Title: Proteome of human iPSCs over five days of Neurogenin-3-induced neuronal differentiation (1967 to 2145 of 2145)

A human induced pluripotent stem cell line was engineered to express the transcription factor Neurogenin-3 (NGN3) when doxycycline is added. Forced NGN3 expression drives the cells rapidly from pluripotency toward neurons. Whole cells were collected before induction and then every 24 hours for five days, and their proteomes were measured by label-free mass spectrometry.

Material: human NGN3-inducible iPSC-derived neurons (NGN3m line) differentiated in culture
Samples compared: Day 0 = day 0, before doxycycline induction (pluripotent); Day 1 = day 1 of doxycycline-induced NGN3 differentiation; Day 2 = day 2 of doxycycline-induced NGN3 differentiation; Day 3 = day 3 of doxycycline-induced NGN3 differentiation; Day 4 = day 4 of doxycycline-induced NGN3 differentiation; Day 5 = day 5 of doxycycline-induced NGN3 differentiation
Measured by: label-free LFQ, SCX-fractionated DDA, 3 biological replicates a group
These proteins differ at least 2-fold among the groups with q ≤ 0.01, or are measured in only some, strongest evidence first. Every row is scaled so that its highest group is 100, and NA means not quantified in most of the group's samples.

Gene	Protein	Day 0	Day 1	Day 2	Day 3	Day 4	Day 5
OCRL	Inositol polyphosphate 5-phosphatase OCRL	NA	49	72	70	88	100
UQCC2	Ubiquinol-cytochrome c reductase complex assembly factor 2	75	55	55	39	53	100
ARHGAP10	Rho GTPase-activating protein 10	NA	NA	47	84	100	67
RALGPS2	Ras-specific guanine nucleotide-releasing factor RalGPS2	NA	100	69	NA	41	NA
CHTF18	Chromosome transmission fidelity protein 18 homolog	81	100	90	79	68	47
TLN2	Talin-2	100	68	67	54	57	49
FKBP11	Peptidyl-prolyl cis-trans isomerase FKBP11	100	75	41	NA	NA	NA
TSC22D3	TSC22 domain family protein 3	NA	NA	NA	50	100	61
TARS2	Threonine--tRNA ligase, mitochondrial	73	42	45	48	56	100
SNRPB2	U2 small nuclear ribonucleoprotein B''	100	46	45	57	52	62
PHYHIP	Phytanoyl-CoA hydroxylase-interacting protein	NA	65	100	79	48	79
NTRK1	High affinity nerve growth factor receptor	NA	NA	NA	NA	57	100
TCEAL4	Transcription elongation factor A protein-like 4	NA	65	100	48	48	NA
FOXP1	Forkhead box protein P1	76	100	50	NA	NA	NA
M0QYT0	RRM domain-containing protein	47	54	68	NA	72	100
LSG1	Large subunit GTPase 1 homolog	100	68	56	57	58	48
RAB3D	Ras-related protein Rab-3D	NA	54	61	100	89	89
NDUFB7	NADH dehydrogenase [ubiquinone] 1 beta subcomplex subunit 7	42	62	55	47	87	100
PPCS	Phosphopantothenate--cysteine ligase	54	65	66	100	55	39
DNAJA4	DnaJ homolog subfamily A member 4	45	90	89	100	58	40
POGLUT1	Protein O-glucosyltransferase 1	51	48	54	64	60	100
PPP1R2/PPP1R2B	Protein phosphatase inhibitor 2	45	95	99	100	70	42
SKI	Ski oncogene	NA	NA	49	62	100	69
RSU1	Ras suppressor protein 1	100	76	72	46	44	46
KIAA1671	Uncharacterized protein KIAA1671	52	50	100	81	41	NA
VBP1	Prefoldin subunit 3	68	64	70	100	67	49
POLR2L	DNA-directed RNA polymerases I, II, and III subunit RPABC5	86	97	78	91	100	48
MCAT	Malonyl-CoA-acyl carrier protein transacylase, mitochondrial	50	57	42	50	74	100
PPIL1	Peptidyl-prolyl cis-trans isomerase-like 1	70	100	69	81	85	48
UBP1	Upstream-binding protein 1	93	71	63	48	56	100
UNCX	Homeobox protein unc-4 homolog	NA	NA	100	62	43	49
ZNF592	Zinc finger protein 592	NA	50	59	79	100	64
PIP4K2C	Phosphatidylinositol 5-phosphate 4-kinase type-2 gamma	45	78	80	64	100	68
TAMM41	Phosphatidate cytidylyltransferase, mitochondrial	49	51	50	47	77	100
METTL14	N(6)-adenosine-methyltransferase non-catalytic subunit METTL14	87	82	100	81	83	47
PTPN14	Tyrosine-protein phosphatase non-receptor type 14	100	53	NA	NA	NA	NA
EIF1AX	Eukaryotic translation initiation factor 1A, X-chromosomal	56	97	100	94	76	48
TGS1	Trimethylguanosine synthase	85	100	75	67	50	NA
PTTG1/PTTG2	Securin	100	81	87	45	NA	NA
PNMA2	Paraneoplastic antigen Ma2	NA	NA	61	50	100	49
TRAPPC2L	Trafficking protein particle complex subunit 2-like protein	100	85	74	90	46	84
RPL14	Large ribosomal subunit protein eL14	60	90	100	82	70	47
LPIN1	Phosphatidate phosphatase LPIN1	NA	NA	48	47	70	100
INTS8	Integrator complex subunit 8	NA	48	NA	78	56	100
MLLT11	Protein AF1q	43	100	84	95	92	86
ATXN7L2	Ataxin-7-like protein 2	NA	48	52	NA	90	100
TMED7	Transmembrane emp24 domain-containing protein 7	55	45	57	72	100	88
SNTB2	Beta-2-syntrophin	NA	NA	48	57	62	100
PKIA	cAMP-dependent protein kinase inhibitor alpha	NA	NA	NA	46	100	NA
ARL15	ADP-ribosylation factor-like protein 15	NA	46	58	53	65	100
RAB35	Ras-related protein Rab-35	61	54	63	47	59	100
RHOB	Rho-related GTP-binding protein RhoB	NA	NA	NA	NA	49	100
RESF1	Retroelement silencing factor 1	100	71	49	NA	NA	NA
DMAC2	Distal membrane-arm assembly complex protein 2	NA	NA	NA	48	100	90
CIZ1	Cip1-interacting zinc finger protein	NA	49	77	68	73	100
SULT1A4/SULT1A3	Sulfotransferase 1A4	100	74	48	NA	NA	NA
RWDD4	RWD domain-containing protein 4	NA	69	100	98	NA	50
FBXO2	F-box only protein 2	95	57	54	44	43	100
ZMYM1	Zinc finger MYM-type protein 1	100	73	49	56	66	NA
ADISSP	Adipose-secreted signaling protein	97	100	79	58	60	48
WASH3P/WASH2P/WASHC1/…	Putative WAS protein family homolog 3	70	44	65	66	84	100
DPP9	Dipeptidyl peptidase 9	46	61	79	100	68	48
RDH13	Retinol dehydrogenase 13	72	58	46	78	63	100
UBQLN2	Ubiquilin-2	NA	93	100	NA	51	49
MAP4K4		NA	NA	NA	NA	53	100
PLCH1	1-phosphatidylinositol 4,5-bisphosphate phosphodiesterase eta-1	100	52	NA	NA	NA	NA
GIGYF1	GRB10-interacting GYF protein 1	100	50	55	46	58	73
ATP6V1E1	V-type proton ATPase subunit E 1	49	77	87	100	89	90
C2CD5	C2 domain-containing protein 5	NA	46	NA	NA	NA	100
ZFAND1	AN1-type zinc finger protein 1	100	89	91	83	52	46
SEC22A	Vesicle-trafficking protein SEC22a	NA	NA	NA	46	NA	100
SNX14	Sorting nexin-14	NA	NA	48	NA	100	NA
ITGA9	Integrin alpha-9	NA	NA	56	100	41	NA
ZMAT2	Zinc finger matrin-type protein 2	100	46	59	67	79	69
SMARCAL1	SWI/SNF-related matrix-associated actin-dependent regulator of chromatin subfamily A-like protein 1	100	NA	51	54	48	55
SMG7	Nonsense-mediated mRNA decay factor SMG7	100	93	62	47	60	NA
SLC35A4	SLC35A4 upstream open reading frame protein	71	50	48	71	69	100
RNF113A	E3 ubiquitin-protein ligase RNF113A	49	80	75	84	67	100
KIF3A	Kinesin-like protein KIF3A	46	63	61	62	100	84
TPPP3	Tubulin polymerization-promoting protein family member 3	NA	NA	NA	NA	49	100
SLC16A1	Monocarboxylate transporter 1	87	100	83	57	52	49
ARHGAP18	Rho GTPase-activating protein 18	49	100	72	NA	NA	NA
KGD4	Alpha-ketoglutarate dehydrogenase component 4	49	56	66	58	58	100
SLC9A1	Sodium/hydrogen exchanger 1	NA	50	65	84	100	57
NFATC4	Nuclear factor of activated T-cells, cytoplasmic 4	NA	78	100	59	54	50
ABHD17B	Alpha/beta hydrolase domain-containing protein 17B	100	74	49	56	61	64
PPIP5K2	Inositol hexakisphosphate and diphosphoinositol-pentakisphosphate kinase 2	66	54	48	54	63	100
SHPRH	E3 ubiquitin-protein ligase SHPRH	61	56	47	78	53	100
FBLL1	RNA 2'-O-methyltransferase FBLL1	NA	NA	NA	NA	53	100
NECAP1	Adaptin ear-binding coat-associated protein 1	48	NA	100	87	90	81
DLG5	Disks large homolog 5	100	NA	NA	NA	48	NA
MED16	Mediator of RNA polymerase II transcription subunit 16	NA	NA	47	97	99	100
PTPN9	Tyrosine-protein phosphatase non-receptor type 9	NA	NA	NA	49	66	100
EXOSC9	Exosome complex component RRP45	84	100	69	57	47	59
PXDN	Peroxidasin homolog	89	100	73	48	NA	NA
NCOA2	Nuclear receptor coactivator 2	76	68	79	90	100	49
ONECUT2	One cut domain family member 2	NA	NA	NA	NA	49	100
FLCN	Folliculin	49	NA	NA	71	100	78
ZNF579	Zinc finger protein 579	61	NA	NA	NA	55	100
SUN2	SUN domain-containing protein 2	NA	NA	54	71	99	100
RBM47	RNA-binding protein 47	100	49	NA	NA	NA	NA
DACH1	Dachshund homolog 1	NA	NA	NA	NA	71	100
CBFA2T2	Protein CBFA2T2	NA	72	65	100	91	NA
CDH12	Cadherin-12	NA	NA	NA	NA	63	100
HYDIN	Hydrocephalus-inducing protein homolog	100	NA	35	54	NA	NA
RNASEH2C	Ribonuclease H2 subunit C	57	96	100	99	70	NA
CYB5R2	NADH-cytochrome b5 reductase 2	79	100	83	69	NA	NA
H3C1	Histone H3.1	NA	42	34	73	100	86
H2AC20/H2AC18	Histone H2A type 2-C	NA	NA	50	100	59	83
FIGNL2	Fidgetin-like protein 2	NA	NA	NA	69	100	86
RAB8B	Ras-related protein Rab-8B	NA	NA	NA	78	56	100
CWC15	Spliceosome-associated protein CWC15 homolog	NA	55	66	100	62	62
TRIM5	Tripartite motif-containing protein 5	50	100	43	NA	NA	NA
H3C15	Histone H3.2	NA	48	44	75	81	100
ERCC2	General transcription and DNA repair factor IIH helicase subunit XPD	NA	61	NA	58	100	NA
TIGD1	Tigger transposable element-derived protein 1	100	NA	56	NA	NA	NA
ACBD5	Acyl-CoA-binding domain-containing protein 5	NA	NA	69	100	71	85
INS/INS-IGF2	Insulin	NA	NA	NA	NA	75	100
NDUFB11	NADH dehydrogenase [ubiquinone] 1 beta subcomplex subunit 11, mitochondrial	NA	76	NA	86	72	100
MOB3A	MOB kinase activator 3A	NA	NA	NA	66	100	70
SEMA7A	Semaphorin-7A	NA	NA	NA	NA	84	100
S100A6	Protein S100-A6	NA	NA	NA	66	71	100
UQCRQ	Cytochrome b-c1 complex subunit 8	NA	NA	NA	66	98	100
ARL6IP4	ADP-ribosylation factor-like protein 6-interacting protein 4	100	71	82	72	64	NA
NEDD8	Ubiquitin-like protein NEDD8	71	78	100	67	84	NA
CD99	CD99 antigen	NA	NA	NA	NA	75	100
UBE2A	Ubiquitin-conjugating enzyme E2 A	NA	92	100	82	67	NA
RPL36AL/RPL36A	Ribosomal protein eL42-like	86	100	89	74	74	NA
LSR	Lipolysis-stimulated lipoprotein receptor	100	91	74	NA	NA	NA
COL14A1	Collagen alpha-1(XIV) chain	100	74	NA	73	NA	NA
GMNN	Geminin	100	98	93	64	NA	NA
STMN2	Stathmin-2	NA	70	100	NA	91	98
C17orf75	Protein Njmu-R1	NA	NA	NA	94	100	70
HERC5	E3 ISG15--protein ligase HERC5	90	100	82	76	NA	NA
MYO9A	Unconventional myosin-IXa	NA	NA	NA	NA	75	100
EIF1B	Eukaryotic translation initiation factor 1b	NA	100	87	71	69	NA
C4orf50	Uncharacterized protein C4orf50	NA	94	NA	68	100	NA
CLEC16A	Protein CLEC16A	NA	NA	75	100	78	NA
FXN	Frataxin, mitochondrial	NA	84	76	88	78	100
CDO1	Cysteine dioxygenase type 1	86	100	NA	NA	NA	NA
USF2	Upstream stimulatory factor 2	NA	NA	NA	NA	100	78
PDCD6	Programmed cell death protein 6	NA	83	91	100	95	80
MRPL51	Large ribosomal subunit protein mL51	NA	100	88	NA	NA	NA
LSM7	U6 snRNA-associated Sm-like protein LSm7	NA	77	73	100	77	NA
DTD1	D-aminoacyl-tRNA deacylase 1	94	85	80	100	89	NA
CRIPT	Cysteine-rich PDZ-binding protein	NA	NA	100	NA	76	NA
POLR2K	DNA-directed RNA polymerases I, II, and III subunit RPABC4	100	82	95	NA	NA	NA
SLC44A3	Choline transporter-like protein 3	NA	NA	NA	81	100	86
ARHGEF10L	Rho guanine nucleotide exchange factor 10-like protein	NA	NA	NA	76	100	NA
TRIR	Telomerase RNA component interacting RNase	NA	92	100	NA	92	NA
CDC26	Anaphase-promoting complex subunit CDC26	100	83	NA	96	86	NA
SUPT4H1	Transcription elongation factor SPT4	100	NA	85	NA	NA	NA
KDSR	3-ketodihydrosphingosine reductase	NA	NA	90	83	100	NA
SPATA31H1	SPATA31 subfamily H member 1	97	97	97	86	100	NA
CABLES2	CDK5 and ABL1 enzyme substrate 2	NA	NA	NA	NA	100	91
BPHL	Serine hydrolase BPHL	NA	NA	NA	NA	91	100
MCFD2	Multiple coagulation factor deficiency protein 2	NA	NA	100	NA	88	NA
GPR107	Protein GPR107	NA	NA	NA	NA	91	100
AKR1C2/AKR1C1	Aldo-keto reductase family 1 member C2	NA	100	NA	NA	NA	NA
CNKSR2	Connector enhancer of kinase suppressor of ras 2	100	NA	NA	NA	NA	NA
ZIC2	Zinc finger protein ZIC 2	100	NA	NA	NA	NA	NA
GNAQ	Guanine nucleotide-binding protein G(q) subunit alpha	NA	NA	NA	NA	NA	100
TSR2	Pre-rRNA-processing protein TSR2 homolog	100	NA	NA	NA	NA	NA
SLC39A14	Metal cation symporter ZIP14	100	NA	NA	NA	NA	NA
PCDH1	Protocadherin-1	100	NA	NA	NA	NA	NA
VAV3	Guanine nucleotide exchange factor VAV3	NA	NA	NA	NA	NA	100
ACTL6B	Actin-like protein 6B	NA	NA	NA	NA	NA	100
RAB43	Ras-related protein Rab-43	100	NA	NA	NA	NA	NA
SPTBN4	Spectrin beta chain, non-erythrocytic 4	NA	NA	NA	NA	NA	100
PRKCA	Protein kinase C alpha type	100	NA	NA	NA	NA	NA
RTN1	Reticulon-1	NA	NA	NA	NA	NA	100
TANC2	Protein TANC2	NA	NA	NA	NA	100	NA
NRCAM	Neuronal cell adhesion molecule	NA	NA	NA	NA	NA	100
KCTD9	BTB/POZ domain-containing protein KCTD9	NA	100	NA	NA	NA	NA
NOL7	U3 small nucleolar RNA-associated protein NOL7	NA	NA	NA	NA	100	NA
SDK1	Protein sidekick-1	NA	NA	NA	NA	NA	100
TTBK1	Tau-tubulin kinase 1	NA	NA	NA	NA	NA	100
RPL22L1	Ribosomal protein eL22-like	NA	100	NA	NA	NA	NA
SLC38A2	Sodium-coupled neutral amino acid symporter 2	100	NA	NA	NA	NA	NA